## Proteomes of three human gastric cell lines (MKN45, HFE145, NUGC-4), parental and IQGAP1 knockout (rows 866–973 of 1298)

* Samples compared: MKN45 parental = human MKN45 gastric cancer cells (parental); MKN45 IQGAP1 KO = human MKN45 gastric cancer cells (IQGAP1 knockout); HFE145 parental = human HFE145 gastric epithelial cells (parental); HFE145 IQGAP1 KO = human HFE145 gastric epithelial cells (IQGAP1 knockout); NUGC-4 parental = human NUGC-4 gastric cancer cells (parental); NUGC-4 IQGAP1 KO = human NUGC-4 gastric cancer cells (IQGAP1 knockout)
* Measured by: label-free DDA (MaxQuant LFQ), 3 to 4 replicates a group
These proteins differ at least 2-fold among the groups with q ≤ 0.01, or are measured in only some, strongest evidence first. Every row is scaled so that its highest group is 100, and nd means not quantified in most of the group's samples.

* Band 4.1-like protein 1 (EPB41L1) [Q9H4G0] [MKN45 parental = 62, MKN45 IQGAP1 KO = 100, HFE145 parental = 49, HFE145 IQGAP1 KO = 44, NUGC-4 parental = 29, NUGC-4 IQGAP1 KO = 27]
* Suppressor of tumorigenicity 14 protein (ST14) [Q9Y5Y6] [MKN45 parental = 96, MKN45 IQGAP1 KO = 100, HFE145 parental = nd, HFE145 IQGAP1 KO = nd, NUGC-4 parental = 36, NUGC-4 IQGAP1 KO = nd]
* Adenosine 5'-monophosphoramidase HINT2 (HINT2) [Q9BX68] [MKN45 parental = 47, MKN45 IQGAP1 KO = 74, HFE145 parental = 38, HFE145 IQGAP1 KO = nd, NUGC-4 parental = 100, NUGC-4 IQGAP1 KO = 87]
* T-complex protein 1 subunit delta (CCT4) [P50991] [MKN45 parental = 97, MKN45 IQGAP1 KO = 100, HFE145 parental = 66, HFE145 IQGAP1 KO = 76, NUGC-4 parental = 48, NUGC-4 IQGAP1 KO = 60]
* Bifunctional phosphoribosylaminoimidazole carboxylase/phosphoribosylaminoimidazole succinocarboxamide synthetase (PAICS) [P22234] [MKN45 parental = 44, MKN45 IQGAP1 KO = 36, HFE145 parental = 54, HFE145 IQGAP1 KO = 54, NUGC-4 parental = 54, NUGC-4 IQGAP1 KO = 100]
* Protein transport protein Sec61 subunit alpha isoform 1 (SEC61A1) [P61619] [MKN45 parental = 90, MKN45 IQGAP1 KO = 100, HFE145 parental = 67, HFE145 IQGAP1 KO = 35, NUGC-4 parental = 87, NUGC-4 IQGAP1 KO = 48]
* Vesicle-associated membrane protein 3 (VAMP3) [Q15836] [MKN45 parental = 51, MKN45 IQGAP1 KO = 46, HFE145 parental = 100, HFE145 IQGAP1 KO = 100, NUGC-4 parental = 44, NUGC-4 IQGAP1 KO = nd]
* LIM and SH3 domain protein 1 (LASP1) [Q14847] [MKN45 parental = 38, MKN45 IQGAP1 KO = 45, HFE145 parental = 82, HFE145 IQGAP1 KO = 100, NUGC-4 parental = 66, NUGC-4 IQGAP1 KO = 91]
* Spectrin alpha chain, non-erythrocytic 1 (SPTAN1) [Q13813] [MKN45 parental = 43, MKN45 IQGAP1 KO = 62, HFE145 parental = 59, HFE145 IQGAP1 KO = 65, NUGC-4 parental = 61, NUGC-4 IQGAP1 KO = 100]
* 1-acyl-sn-glycerol-3-phosphate acyltransferase beta (AGPAT2) [O15120] [MKN45 parental = 83, MKN45 IQGAP1 KO = 100, HFE145 parental = 34, HFE145 IQGAP1 KO = nd, NUGC-4 parental = 50, NUGC-4 IQGAP1 KO = 43]
* Dedicator of cytokinesis protein 10 (DOCK10) [Q96BY6] [MKN45 parental = nd, MKN45 IQGAP1 KO = nd, HFE145 parental = 100, HFE145 IQGAP1 KO = 38, NUGC-4 parental = nd, NUGC-4 IQGAP1 KO = nd]
* Uridine 5'-monophosphate synthase (UMPS) [P11172] [MKN45 parental = 92, MKN45 IQGAP1 KO = 100, HFE145 parental = 48, HFE145 IQGAP1 KO = 32, NUGC-4 parental = 65, NUGC-4 IQGAP1 KO = 76]
* Interferon-induced transmembrane protein 3 (IFITM3/IFITM1/IFITM2) [Q01628] [MKN45 parental = 45, MKN45 IQGAP1 KO = 28, HFE145 parental = 100, HFE145 IQGAP1 KO = 82, NUGC-4 parental = nd, NUGC-4 IQGAP1 KO = nd]
* Large ribosomal subunit protein mL37 (MRPL37) [Q9BZE1] [MKN45 parental = 66, MKN45 IQGAP1 KO = 59, HFE145 parental = 35, HFE145 IQGAP1 KO = nd, NUGC-4 parental = 100, NUGC-4 IQGAP1 KO = 70]
* SLIT-ROBO Rho GTPase-activating protein 1 (SRGAP1/SRGAP2/SRGAP2B) [Q7Z6B7] [MKN45 parental = nd, MKN45 IQGAP1 KO = 39, HFE145 parental = 100, HFE145 IQGAP1 KO = 98, NUGC-4 parental = nd, NUGC-4 IQGAP1 KO = nd]
* Transmembrane emp24 domain-containing protein 9 (TMED9) [Q9BVK6] [MKN45 parental = 100, MKN45 IQGAP1 KO = 86, HFE145 parental = 50, HFE145 IQGAP1 KO = 47, NUGC-4 parental = 95, NUGC-4 IQGAP1 KO = 69]
* NADH-cytochrome b5 reductase 3 (CYB5R3) [P00387] [MKN45 parental = 47, MKN45 IQGAP1 KO = 49, HFE145 parental = 100, HFE145 IQGAP1 KO = 94, NUGC-4 parental = 67, NUGC-4 IQGAP1 KO = 47]
* Vesicular integral-membrane protein VIP36 (LMAN2) [Q12907] [MKN45 parental = 100, MKN45 IQGAP1 KO = 95, HFE145 parental = 63, HFE145 IQGAP1 KO = 44, NUGC-4 parental = 81, NUGC-4 IQGAP1 KO = 52]
* Eukaryotic translation initiation factor 3 subunit K (EIF3K) [Q9UBQ5] [MKN45 parental = 52, MKN45 IQGAP1 KO = 49, HFE145 parental = 71, HFE145 IQGAP1 KO = 100, NUGC-4 parental = 39, NUGC-4 IQGAP1 KO = 41]
* Carnitine O-palmitoyltransferase 2, mitochondrial (CPT2) [P23786] [MKN45 parental = 29, MKN45 IQGAP1 KO = 42, HFE145 parental = nd, HFE145 IQGAP1 KO = nd, NUGC-4 parental = 100, NUGC-4 IQGAP1 KO = 85]
* RNA-binding protein FUS (FUS) [P35637] [MKN45 parental = 70, MKN45 IQGAP1 KO = 66, HFE145 parental = 84, HFE145 IQGAP1 KO = 100, NUGC-4 parental = 39, NUGC-4 IQGAP1 KO = 48]
* Semaphorin-7A (SEMA7A) [O75326] [MKN45 parental = nd, MKN45 IQGAP1 KO = nd, HFE145 parental = 100, HFE145 IQGAP1 KO = 37, NUGC-4 parental = nd, NUGC-4 IQGAP1 KO = nd]
* Lactadherin (MFGE8) [Q08431] [MKN45 parental = 28, MKN45 IQGAP1 KO = 24, HFE145 parental = 78, HFE145 IQGAP1 KO = 100, NUGC-4 parental = nd, NUGC-4 IQGAP1 KO = nd]
* 3-beta-hydroxysteroid-Delta(8),Delta(7)-isomerase (EBP) [Q15125] [MKN45 parental = 100, MKN45 IQGAP1 KO = 82, HFE145 parental = 40, HFE145 IQGAP1 KO = 57, NUGC-4 parental = 54, NUGC-4 IQGAP1 KO = 35]
* Transport and Golgi organization protein 1 homolog (MIA3) [Q5JRA6] [MKN45 parental = 100, MKN45 IQGAP1 KO = 72, HFE145 parental = 59, HFE145 IQGAP1 KO = 45, NUGC-4 parental = 82, NUGC-4 IQGAP1 KO = 67]
* Plakophilin-3 (PKP3) [Q9Y446] [MKN45 parental = 36, MKN45 IQGAP1 KO = 82, HFE145 parental = nd, HFE145 IQGAP1 KO = nd, NUGC-4 parental = 70, NUGC-4 IQGAP1 KO = 100]
* B-cell receptor-associated protein 31 (BCAP31) [P51572] [MKN45 parental = 36, MKN45 IQGAP1 KO = 35, HFE145 parental = 38, HFE145 IQGAP1 KO = 40, NUGC-4 parental = 100, NUGC-4 IQGAP1 KO = 68]
* Protein canopy homolog 2 (CNPY2) [Q9Y2B0] [MKN45 parental = 86, MKN45 IQGAP1 KO = 100, HFE145 parental = 33, HFE145 IQGAP1 KO = nd, NUGC-4 parental = 72, NUGC-4 IQGAP1 KO = 72]
* Eukaryotic translation initiation factor 3 subunit E (EIF3E) [P60228] [MKN45 parental = 65, MKN45 IQGAP1 KO = 54, HFE145 parental = 85, HFE145 IQGAP1 KO = 100, NUGC-4 parental = 48, NUGC-4 IQGAP1 KO = 49]
* UPF0598 protein C8orf82 (C8orf82) [Q6P1X6] [MKN45 parental = nd, MKN45 IQGAP1 KO = 27, HFE145 parental = nd, HFE145 IQGAP1 KO = nd, NUGC-4 parental = 100, NUGC-4 IQGAP1 KO = 53]
* Ubiquitin-conjugating enzyme E2 variant 1 (UBE2V1) [Q13404] [MKN45 parental = 60, MKN45 IQGAP1 KO = 63, HFE145 parental = 100, HFE145 IQGAP1 KO = 92, NUGC-4 parental = 41, NUGC-4 IQGAP1 KO = 57]
* Very long chain fatty acid elongase 5 (ELOVL5) [Q9NYP7] [MKN45 parental = 100, MKN45 IQGAP1 KO = 69, HFE145 parental = 42, HFE145 IQGAP1 KO = 45, NUGC-4 parental = nd, NUGC-4 IQGAP1 KO = nd]
* Glutaredoxin-3 (GLRX3) [O76003] [MKN45 parental = 100, MKN45 IQGAP1 KO = 83, HFE145 parental = 57, HFE145 IQGAP1 KO = 96, NUGC-4 parental = 43, NUGC-4 IQGAP1 KO = 64]
* Programmed cell death 6-interacting protein (PDCD6IP) [Q8WUM4] [MKN45 parental = 51, MKN45 IQGAP1 KO = 51, HFE145 parental = 64, HFE145 IQGAP1 KO = 43, NUGC-4 parental = 79, NUGC-4 IQGAP1 KO = 100]
* m-AAA protease-interacting protein 1, mitochondrial (MAIP1) [Q8WWC4] [MKN45 parental = 86, MKN45 IQGAP1 KO = 79, HFE145 parental = 43, HFE145 IQGAP1 KO = nd, NUGC-4 parental = 100, NUGC-4 IQGAP1 KO = 72]
* Sterol-4-alpha-carboxylate 3-dehydrogenase, decarboxylating (NSDHL) [Q15738] [MKN45 parental = 72, MKN45 IQGAP1 KO = 77, HFE145 parental = 42, HFE145 IQGAP1 KO = 44, NUGC-4 parental = 100, NUGC-4 IQGAP1 KO = 62]
* V-type proton ATPase subunit G 1 (ATP6V1G1) [O75348] [MKN45 parental = 33, MKN45 IQGAP1 KO = 43, HFE145 parental = 70, HFE145 IQGAP1 KO = 66, NUGC-4 parental = 100, NUGC-4 IQGAP1 KO = 68]
* Equilibrative nucleoside transporter 1 (SLC29A1) [Q99808] [MKN45 parental = 72, MKN45 IQGAP1 KO = 72, HFE145 parental = 100, HFE145 IQGAP1 KO = 48, NUGC-4 parental = nd, NUGC-4 IQGAP1 KO = 25]
* Spectrin beta chain, non-erythrocytic 1 (SPTBN1) [Q01082] [MKN45 parental = 44, MKN45 IQGAP1 KO = 65, HFE145 parental = 60, HFE145 IQGAP1 KO = 68, NUGC-4 parental = 77, NUGC-4 IQGAP1 KO = 100]
* Dol-P-Man:Man(5)GlcNAc(2)-PP-Dol alpha-1,3-mannosyltransferase (ALG3) [Q92685] [MKN45 parental = 59, MKN45 IQGAP1 KO = 64, HFE145 parental = 33, HFE145 IQGAP1 KO = nd, NUGC-4 parental = 100, NUGC-4 IQGAP1 KO = 47]
* Golgi membrane protein 1 (GOLM1) [Q8NBJ4] [MKN45 parental = 100, MKN45 IQGAP1 KO = 83, HFE145 parental = 25, HFE145 IQGAP1 KO = nd, NUGC-4 parental = 73, NUGC-4 IQGAP1 KO = 59]
* Nicotinamide phosphoribosyltransferase (NAMPT) [P43490] [MKN45 parental = 41, MKN45 IQGAP1 KO = 33, HFE145 parental = 100, HFE145 IQGAP1 KO = 37, NUGC-4 parental = 41, NUGC-4 IQGAP1 KO = 38]
* 28 kDa heat- and acid-stable phosphoprotein (PDAP1) [Q13442] [MKN45 parental = 80, MKN45 IQGAP1 KO = 100, HFE145 parental = 95, HFE145 IQGAP1 KO = 67, NUGC-4 parental = 40, NUGC-4 IQGAP1 KO = 50]
* Lysosome membrane protein 2 (SCARB2) [Q14108] [MKN45 parental = 50, MKN45 IQGAP1 KO = 40, HFE145 parental = 100, HFE145 IQGAP1 KO = 89, NUGC-4 parental = 61, NUGC-4 IQGAP1 KO = 60]
* MOB kinase activator 1A (MOB1A) [Q9H8S9] [MKN45 parental = 55, MKN45 IQGAP1 KO = 50, HFE145 parental = 100, HFE145 IQGAP1 KO = 86, NUGC-4 parental = 57, NUGC-4 IQGAP1 KO = 40]
* Thymosin beta-4 (TMSB4X) [P62328] [MKN45 parental = 39, MKN45 IQGAP1 KO = 40, HFE145 parental = 97, HFE145 IQGAP1 KO = 100, NUGC-4 parental = nd, NUGC-4 IQGAP1 KO = nd]
* Reticulophagy regulator 3 (RETREG3) [Q86VR2] [MKN45 parental = 67, MKN45 IQGAP1 KO = 53, HFE145 parental = 54, HFE145 IQGAP1 KO = 38, NUGC-4 parental = 100, NUGC-4 IQGAP1 KO = 72]
* Peroxiredoxin-2 (PRDX2) [P32119] [MKN45 parental = 100, MKN45 IQGAP1 KO = 81, HFE145 parental = 54, HFE145 IQGAP1 KO = 47, NUGC-4 parental = 54, NUGC-4 IQGAP1 KO = 69]
* Polymerase delta-interacting protein 2 (POLDIP2) [Q9Y2S7] [MKN45 parental = 96, MKN45 IQGAP1 KO = 100, HFE145 parental = 43, HFE145 IQGAP1 KO = 43, NUGC-4 parental = 92, NUGC-4 IQGAP1 KO = 81]
* THO complex subunit 4 (ALYREF) [Q86V81] [MKN45 parental = 34, MKN45 IQGAP1 KO = 35, HFE145 parental = 77, HFE145 IQGAP1 KO = 96, NUGC-4 parental = 74, NUGC-4 IQGAP1 KO = 100]
* Dr1-associated corepressor (DRAP1) [Q14919] [MKN45 parental = 49, MKN45 IQGAP1 KO = 36, HFE145 parental = 100, HFE145 IQGAP1 KO = 73, NUGC-4 parental = nd, NUGC-4 IQGAP1 KO = nd]
* NADH dehydrogenase [ubiquinone] iron-sulfur protein 6, mitochondrial (NDUFS6) [O75380] [MKN45 parental = 52, MKN45 IQGAP1 KO = 36, HFE145 parental = 49, HFE145 IQGAP1 KO = nd, NUGC-4 parental = 100, NUGC-4 IQGAP1 KO = 56]
* Metaxin-1 (MTX1) [Q13505] [MKN45 parental = 94, MKN45 IQGAP1 KO = 100, HFE145 parental = 45, HFE145 IQGAP1 KO = 35, NUGC-4 parental = 100, NUGC-4 IQGAP1 KO = 73]
* Thromboxane-A synthase (TBXAS1) [P24557] [MKN45 parental = nd, MKN45 IQGAP1 KO = 30, HFE145 parental = nd, HFE145 IQGAP1 KO = nd, NUGC-4 parental = 100, NUGC-4 IQGAP1 KO = nd]
* UDP-glucuronosyltransferase 1A1 (UGT1A1) [P22309] [MKN45 parental = 100, MKN45 IQGAP1 KO = 94, HFE145 parental = nd, HFE145 IQGAP1 KO = nd, NUGC-4 parental = 39, NUGC-4 IQGAP1 KO = nd]
* Ribosome maturation protein SBDS (SBDS) [Q9Y3A5] [MKN45 parental = 100, MKN45 IQGAP1 KO = 85, HFE145 parental = 94, HFE145 IQGAP1 KO = 65, NUGC-4 parental = 62, NUGC-4 IQGAP1 KO = 41]
* Ubiquitin-conjugating enzyme E2 D3 (UBE2D3/UBE2D2) [P61077] [MKN45 parental = 70, MKN45 IQGAP1 KO = 100, HFE145 parental = 52, HFE145 IQGAP1 KO = nd, NUGC-4 parental = 32, NUGC-4 IQGAP1 KO = nd]
* NADH dehydrogenase [ubiquinone] 1 alpha subcomplex subunit 2 (NDUFA2) [O43678] [MKN45 parental = 55, MKN45 IQGAP1 KO = 42, HFE145 parental = nd, HFE145 IQGAP1 KO = nd, NUGC-4 parental = 100, NUGC-4 IQGAP1 KO = 75]
* NAD(P)H-hydrate epimerase (NAXE) [Q8NCW5] [MKN45 parental = 35, MKN45 IQGAP1 KO = 41, HFE145 parental = nd, HFE145 IQGAP1 KO = nd, NUGC-4 parental = 100, NUGC-4 IQGAP1 KO = 76]
* Rho-associated protein kinase 2 (ROCK2) [O75116] [MKN45 parental = 38, MKN45 IQGAP1 KO = 58, HFE145 parental = 86, HFE145 IQGAP1 KO = 100, NUGC-4 parental = 56, NUGC-4 IQGAP1 KO = 75]
* Tumor necrosis factor alpha-induced protein 2 (TNFAIP2) [Q03169] [MKN45 parental = 63, MKN45 IQGAP1 KO = 65, HFE145 parental = 100, HFE145 IQGAP1 KO = 53, NUGC-4 parental = 34, NUGC-4 IQGAP1 KO = 37]
* Sorting nexin-3 (SNX3) [O60493] [MKN45 parental = 43, MKN45 IQGAP1 KO = 42, HFE145 parental = 98, HFE145 IQGAP1 KO = 100, NUGC-4 parental = 60, NUGC-4 IQGAP1 KO = 43]
* Barrier-to-autointegration factor (BANF1) [O75531] [MKN45 parental = 46, MKN45 IQGAP1 KO = 51, HFE145 parental = 100, HFE145 IQGAP1 KO = 96, NUGC-4 parental = 44, NUGC-4 IQGAP1 KO = 31]
* Aminoacyl tRNA synthase complex-interacting multifunctional protein 1 (AIMP1) [Q12904] [MKN45 parental = 100, MKN45 IQGAP1 KO = 91, HFE145 parental = 50, HFE145 IQGAP1 KO = 44, NUGC-4 parental = 72, NUGC-4 IQGAP1 KO = 90]
* Histidine--tRNA ligase, cytoplasmic (HARS1) [P12081] [MKN45 parental = 61, MKN45 IQGAP1 KO = 37, HFE145 parental = 90, HFE145 IQGAP1 KO = 100, NUGC-4 parental = 68, NUGC-4 IQGAP1 KO = 53]
* Retinoid-inducible serine carboxypeptidase (SCPEP1) [Q9HB40] [MKN45 parental = 39, MKN45 IQGAP1 KO = 38, HFE145 parental = 76, HFE145 IQGAP1 KO = 100, NUGC-4 parental = nd, NUGC-4 IQGAP1 KO = nd]
* Electron transfer flavoprotein-ubiquinone oxidoreductase, mitochondrial (ETFDH) [Q16134] [MKN45 parental = 100, MKN45 IQGAP1 KO = 69, HFE145 parental = 33, HFE145 IQGAP1 KO = nd, NUGC-4 parental = 90, NUGC-4 IQGAP1 KO = 70]
* Ras-related protein Rab-23 (RAB23) [Q9ULC3] [MKN45 parental = 37, MKN45 IQGAP1 KO = 48, HFE145 parental = 100, HFE145 IQGAP1 KO = 89, NUGC-4 parental = nd, NUGC-4 IQGAP1 KO = nd]
* Fibronectin type III domain-containing protein 3B (FNDC3B) [Q53EP0] [MKN45 parental = 50, MKN45 IQGAP1 KO = 83, HFE145 parental = 100, HFE145 IQGAP1 KO = 55, NUGC-4 parental = 46, NUGC-4 IQGAP1 KO = nd]
* Endoplasmin (HSP90B1) [P14625] [MKN45 parental = 68, MKN45 IQGAP1 KO = 71, HFE145 parental = 41, HFE145 IQGAP1 KO = 38, NUGC-4 parental = 100, NUGC-4 IQGAP1 KO = 81]
* Beta-glucuronidase (GUSB) [P08236] [MKN45 parental = 76, MKN45 IQGAP1 KO = 100, HFE145 parental = 40, HFE145 IQGAP1 KO = nd, NUGC-4 parental = 55, NUGC-4 IQGAP1 KO = nd]
* Serpin H1 (SERPINH1) [P50454] [MKN45 parental = 67, MKN45 IQGAP1 KO = 100, HFE145 parental = 56, HFE145 IQGAP1 KO = 52, NUGC-4 parental = 49, NUGC-4 IQGAP1 KO = 41]
* Lipase maturation factor 2 (LMF2) [Q9BU23] [MKN45 parental = 54, MKN45 IQGAP1 KO = 56, HFE145 parental = 93, HFE145 IQGAP1 KO = 100, NUGC-4 parental = 47, NUGC-4 IQGAP1 KO = nd]
* Ubiquitin-like FUBI-ribosomal protein eS30 fusion protein (FAU) [P62861] [MKN45 parental = 37, MKN45 IQGAP1 KO = 29, HFE145 parental = 27, HFE145 IQGAP1 KO = 100, NUGC-4 parental = 39, NUGC-4 IQGAP1 KO = 30]
* Nuclear ubiquitous casein and cyclin-dependent kinase substrate 1 (NUCKS1) [Q9H1E3] [MKN45 parental = 33, MKN45 IQGAP1 KO = 100, HFE145 parental = nd, HFE145 IQGAP1 KO = nd, NUGC-4 parental = nd, NUGC-4 IQGAP1 KO = nd]
* Derlin-1 (DERL1) [Q9BUN8] [MKN45 parental = 52, MKN45 IQGAP1 KO = 58, HFE145 parental = 37, HFE145 IQGAP1 KO = 39, NUGC-4 parental = 100, NUGC-4 IQGAP1 KO = 60]
* Large ribosomal subunit protein uL15m (MRPL15) [Q9P015] [MKN45 parental = 71, MKN45 IQGAP1 KO = 49, HFE145 parental = 40, HFE145 IQGAP1 KO = 87, NUGC-4 parental = 100, NUGC-4 IQGAP1 KO = 67]
* Protein S100-A11 (S100A11) [P31949] [MKN45 parental = 78, MKN45 IQGAP1 KO = 100, HFE145 parental = 56, HFE145 IQGAP1 KO = 64, NUGC-4 parental = 40, NUGC-4 IQGAP1 KO = 77]
* NADH dehydrogenase [ubiquinone] 1 alpha subcomplex subunit 5 (NDUFA5) [Q16718] [MKN45 parental = 73, MKN45 IQGAP1 KO = 52, HFE145 parental = 39, HFE145 IQGAP1 KO = 31, NUGC-4 parental = 100, NUGC-4 IQGAP1 KO = 82]
* Protein kish-A (TMEM167A) [Q8TBQ9] [MKN45 parental = 100, MKN45 IQGAP1 KO = 65, HFE145 parental = 54, HFE145 IQGAP1 KO = 34, NUGC-4 parental = 90, NUGC-4 IQGAP1 KO = 67]
* Very-long-chain (3R)-3-hydroxyacyl-CoA dehydratase 3 (HACD3) [Q9P035] [MKN45 parental = 81, MKN45 IQGAP1 KO = 100, HFE145 parental = 61, HFE145 IQGAP1 KO = 50, NUGC-4 parental = 82, NUGC-4 IQGAP1 KO = 41]
* Histone H2A type 1-J (H2AC14/H2AC12/H2AJ/…) [Q99878] [MKN45 parental = 31, MKN45 IQGAP1 KO = 32, HFE145 parental = 33, HFE145 IQGAP1 KO = 100, NUGC-4 parental = 38, NUGC-4 IQGAP1 KO = 65]
* RuvB-like 1 (RUVBL1) [Q9Y265] [MKN45 parental = 100, MKN45 IQGAP1 KO = 99, HFE145 parental = 83, HFE145 IQGAP1 KO = 94, NUGC-4 parental = 48, NUGC-4 IQGAP1 KO = 65]
* Ribonucleoside-diphosphate reductase large subunit (RRM1) [P23921] [MKN45 parental = nd, MKN45 IQGAP1 KO = 32, HFE145 parental = 84, HFE145 IQGAP1 KO = 100, NUGC-4 parental = 55, NUGC-4 IQGAP1 KO = 44]
* Sorting nexin-6 (SNX6) [Q9UNH7] [MKN45 parental = 60, MKN45 IQGAP1 KO = 49, HFE145 parental = 100, HFE145 IQGAP1 KO = 88, NUGC-4 parental = 45, NUGC-4 IQGAP1 KO = 50]
* Ubiquitin-associated protein 2-like (UBAP2L) [Q14157] [MKN45 parental = 68, MKN45 IQGAP1 KO = 51, HFE145 parental = 100, HFE145 IQGAP1 KO = 99, NUGC-4 parental = 38, NUGC-4 IQGAP1 KO = 38]
* Aminopeptidase N (ANPEP) [P15144] [MKN45 parental = nd, MKN45 IQGAP1 KO = nd, HFE145 parental = 100, HFE145 IQGAP1 KO = 55, NUGC-4 parental = 77, NUGC-4 IQGAP1 KO = 76]
* Ufm1-specific protease 2 (UFSP2) [Q9NUQ7] [MKN45 parental = 100, MKN45 IQGAP1 KO = 99, HFE145 parental = nd, HFE145 IQGAP1 KO = nd, NUGC-4 parental = 66, NUGC-4 IQGAP1 KO = 46]
* Holocytochrome c-type synthase (HCCS) [P53701] [MKN45 parental = 100, MKN45 IQGAP1 KO = 97, HFE145 parental = 30, HFE145 IQGAP1 KO = nd, NUGC-4 parental = nd, NUGC-4 IQGAP1 KO = nd]
* Large ribosomal subunit protein mL49 (MRPL49) [Q13405] [MKN45 parental = 40, MKN45 IQGAP1 KO = 41, HFE145 parental = nd, HFE145 IQGAP1 KO = nd, NUGC-4 parental = 100, NUGC-4 IQGAP1 KO = 56]
* MICOS complex subunit MIC27 (APOOL) [Q6UXV4] [MKN45 parental = 86, MKN45 IQGAP1 KO = 100, HFE145 parental = nd, HFE145 IQGAP1 KO = nd, NUGC-4 parental = 57, NUGC-4 IQGAP1 KO = 24]
* Mitochondrial import receptor subunit TOM22 homolog (TOMM22) [Q9NS69] [MKN45 parental = 86, MKN45 IQGAP1 KO = 100, HFE145 parental = 44, HFE145 IQGAP1 KO = 34, NUGC-4 parental = 75, NUGC-4 IQGAP1 KO = 53]
* Lactoylglutathione lyase (GLO1) [Q04760] [MKN45 parental = 42, MKN45 IQGAP1 KO = 55, HFE145 parental = 68, HFE145 IQGAP1 KO = 100, NUGC-4 parental = nd, NUGC-4 IQGAP1 KO = nd]
* Mitochondrial carnitine/acylcarnitine carrier protein (SLC25A20) [O43772] [MKN45 parental = 100, MKN45 IQGAP1 KO = 78, HFE145 parental = 35, HFE145 IQGAP1 KO = nd, NUGC-4 parental = 62, NUGC-4 IQGAP1 KO = 54]
* Synapse-associated protein 1 (SYAP1) [Q96A49] [MKN45 parental = 100, MKN45 IQGAP1 KO = 97, HFE145 parental = 42, HFE145 IQGAP1 KO = 59, NUGC-4 parental = 37, NUGC-4 IQGAP1 KO = 36]
* Thioredoxin domain-containing protein 12 (TXNDC12) [O95881] [MKN45 parental = 76, MKN45 IQGAP1 KO = 94, HFE145 parental = 34, HFE145 IQGAP1 KO = nd, NUGC-4 parental = 100, NUGC-4 IQGAP1 KO = 47]
* High mobility group protein HMG-I/HMG-Y (HMGA1) [P17096] [MKN45 parental = 90, MKN45 IQGAP1 KO = 87, HFE145 parental = 59, HFE145 IQGAP1 KO = 42, NUGC-4 parental = 97, NUGC-4 IQGAP1 KO = 100]
* Complex I assembly factor TIMMDC1, mitochondrial (TIMMDC1) [Q9NPL8] [MKN45 parental = 69, MKN45 IQGAP1 KO = 83, HFE145 parental = 34, HFE145 IQGAP1 KO = 30, NUGC-4 parental = 100, NUGC-4 IQGAP1 KO = 76]
* E3 ubiquitin-protein ligase RNF170 (RNF170) [Q96K19] [MKN45 parental = nd, MKN45 IQGAP1 KO = 41, HFE145 parental = nd, HFE145 IQGAP1 KO = nd, NUGC-4 parental = 100, NUGC-4 IQGAP1 KO = 76]
* Arylsulfatase L (ARSL) [P51690] [MKN45 parental = 100, MKN45 IQGAP1 KO = 77, HFE145 parental = nd, HFE145 IQGAP1 KO = nd, NUGC-4 parental = 36, NUGC-4 IQGAP1 KO = nd]
* GRB10-interacting GYF protein 2 (GIGYF2) [Q6Y7W6] [MKN45 parental = 40, MKN45 IQGAP1 KO = 46, HFE145 parental = 85, HFE145 IQGAP1 KO = 100, NUGC-4 parental = 31, NUGC-4 IQGAP1 KO = nd]
* Arfaptin-1 (ARFIP1) [P53367] [MKN45 parental = 100, MKN45 IQGAP1 KO = 90, HFE145 parental = 40, HFE145 IQGAP1 KO = nd, NUGC-4 parental = 76, NUGC-4 IQGAP1 KO = 92]
* PDZ and LIM domain protein 5 (PDLIM5) [Q96HC4] [MKN45 parental = 46, MKN45 IQGAP1 KO = 47, HFE145 parental = 45, HFE145 IQGAP1 KO = 38, NUGC-4 parental = 68, NUGC-4 IQGAP1 KO = 100]
* Protein kinase C alpha type (PRKCA) [P17252] [MKN45 parental = 33, MKN45 IQGAP1 KO = 45, HFE145 parental = 73, HFE145 IQGAP1 KO = 79, NUGC-4 parental = 60, NUGC-4 IQGAP1 KO = 100]
* Very-long-chain enoyl-CoA reductase (TECR) [Q9NZ01] [MKN45 parental = 97, MKN45 IQGAP1 KO = 100, HFE145 parental = 73, HFE145 IQGAP1 KO = 49, NUGC-4 parental = 85, NUGC-4 IQGAP1 KO = 49]
* Ribose-phosphate pyrophosphokinase 1 (PRPS1) [P60891] [MKN45 parental = 80, MKN45 IQGAP1 KO = 71, HFE145 parental = 79, HFE145 IQGAP1 KO = 100, NUGC-4 parental = 36, NUGC-4 IQGAP1 KO = 66]
* Cell adhesion molecule CEACAM5 (CEACAM5) [P06731] [MKN45 parental = 100, MKN45 IQGAP1 KO = 35, HFE145 parental = nd, HFE145 IQGAP1 KO = nd, NUGC-4 parental = nd, NUGC-4 IQGAP1 KO = nd]
* DnaJ homolog subfamily B member 11 (DNAJB11) [Q9UBS4] [MKN45 parental = 48, MKN45 IQGAP1 KO = 51, HFE145 parental = 30, HFE145 IQGAP1 KO = 29, NUGC-4 parental = 100, NUGC-4 IQGAP1 KO = 56]